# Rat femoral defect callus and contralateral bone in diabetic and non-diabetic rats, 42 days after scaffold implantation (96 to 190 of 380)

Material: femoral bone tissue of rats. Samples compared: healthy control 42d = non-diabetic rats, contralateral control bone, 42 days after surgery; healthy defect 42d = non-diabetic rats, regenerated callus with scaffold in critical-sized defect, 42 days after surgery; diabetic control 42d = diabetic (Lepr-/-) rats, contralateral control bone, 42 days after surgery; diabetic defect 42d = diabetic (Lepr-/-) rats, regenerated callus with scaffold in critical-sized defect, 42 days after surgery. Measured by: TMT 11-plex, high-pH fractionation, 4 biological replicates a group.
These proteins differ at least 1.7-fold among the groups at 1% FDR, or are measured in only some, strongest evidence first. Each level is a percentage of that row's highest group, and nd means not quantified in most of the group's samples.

gene_name,accession,healthy control 42d,healthy defect 42d,diabetic control 42d,diabetic defect 42d
Rnaseh2a,Q5U209,92,44,100,51
Crip1,P63255,39,100,39,100
Mcm4,G3V681,93,46,100,52
A0A8I5ZZ90,A0A8I5ZZ90,51,100,44,79
Crabp2,P51673,34,100,34,75
Spta1,D4A678,100,49,88,48
A0A8I5Y6S4,A0A8I5Y6S4,42,70,47,100
Cttn,Q66HL2,44,100,47,75
Map4k4,F1M754,34,100,30,51
Erbin,A0A8I5ZN42,82,42,100,57
Rrm1,Q5U2Q5,85,41,100,48
Ctss,Q02765,42,100,42,86
Cd163,A0A8I5ZQF0,100,45,84,49
Fn1,P04937,44,100,48,89
Serpinb1b,F8WGA3,81,37,100,67
Pdlim3,Q66HS7,39,100,29,49
Bod1l1,A0A8I6A9H5,100,37,96,63
Rab11fip5,A0A0G2K1W1,50,100,42,72
Prelp,Q9EQP5,36,100,41,91
Map6,Q63560,32,84,32,100
Pdgfd,Q9EQT1,73,43,100,42
Tax1bp3,A0A8L2QRP0,47,100,45,78
Gap43,P07936,36,93,41,100
Alad,P06214,98,52,100,52
Ctse,P16228,93,39,100,48
Ncapg,D3ZD72,84,48,100,48
Smc4,A0A8I6GK63,88,48,100,49
Ncbp1,Q56A27,91,45,100,65
Vwf,F1M957,78,46,100,47
Psat1,A0A0G2K931,76,42,100,53
Rab3il1,Q99NH3,100,43,95,51
Hsp90aa1,P82995,93,51,100,67
Ahnak,A0A0G2JUA5,42,100,42,70
Bin1,O08839,45,100,34,52
Phgdh,O08651,84,42,100,59
Cpa3,P21961,100,62,36,80
Fermt3,B2GVB9,84,48,100,53
Lima1,F1LR10,52,100,54,85
Ssc5d,D3ZPK4,36,89,36,100
Jph2,Q2PS20,55,100,42,75
Hist3h2bb,D3ZNZ9,73,36,100,43
Ak1,P39069,43,100,33,47
Fth1-ps5,A0A8I5ZU81,53,100,44,86
F5,A0A0G2K3W2,91,53,100,57
O55006,O55006,86,36,100,73
Gp1ba,D3ZQU7,96,51,100,47
Tln1,G3V852,97,54,100,59
Ca1,B0BNN3,100,49,98,50
Urod,P32362,92,50,100,50
Rrbp1,F1M853,52,98,53,100
Pdlim4,P36202,51,100,54,86
Thsd7a,F1MA97,99,47,100,43
Col15a1,A0A0G2JV12,53,100,49,86
Igfbp7,F1M9B2,38,79,37,100
Tubb1,M0R8B6,83,50,100,49
Lyz1/Lyz2,P00697,84,49,100,61
Hspa1b/Hspa1a,P0DMW1,54,100,46,80
Dpysl3,Q62952,47,100,50,90
Gca,A0A8I5ZL87,100,35,99,48
Uhrf1,Q7TPK1,90,45,100,36
Pecam1,Q3SWT0,50,100,50,81
F12,D3ZTE0,45,60,54,100
Ptms,P04550,38,89,37,100
Mcm2,D3ZP96,99,51,100,57
Hspb7,F7FKI8,46,100,40,61
Eif4a1,Q6P3V8,91,52,100,75
Dpp4,P14740,100,50,94,58
Fkbp14,A0A8I5ZNP3,43,100,41,73
Serpinb8,A0A0G2K7H6,49,89,50,100
Fbln1,A0A8I6AAN5,53,100,57,99
H2afy2,B1WC28,55,100,56,85
Blmh,P70645,92,50,100,57
Ahnak2,A0A8I6AAE1,41,100,42,86
Usp7,Q4VSI4,92,51,100,64
Serpinh1,Q5RJR9,43,100,46,82
Prrc1,Q3T1I4,46,100,44,96
Sptb,A0A8I6AWM3,100,54,89,54
Spef2,A0A0G2K481,100,44,62,41
Smc2,D4A5Q2,93,47,100,53
Lcp1,Q5XI38,100,50,99,67
Cryab,P23928,46,100,37,66
Ank1,A0A8I6A0H1,100,55,90,54
Mcpt1,P09650,100,68,36,82
Cd177,M0R8W9,87,38,100,44
Cfi,Q9WUW3,44,75,50,100
Synm,A0A096MK54,54,100,42,68
Cald1,A0A8I6GEY4,47,100,47,87
Selenbp1,Q8VIF7,100,54,77,51
Fkbp1a,Q62658,48,100,44,65
Mcm7,Q6AYN8,89,50,100,54
Ndufa6,D4A3V2,51,100,45,75
Dut,P70583,94,48,100,43
Ndufa5,Q63362,55,100,42,80
Xpo1,Q80U96,91,48,100,63
Cox7b,P80431,43,100,42,80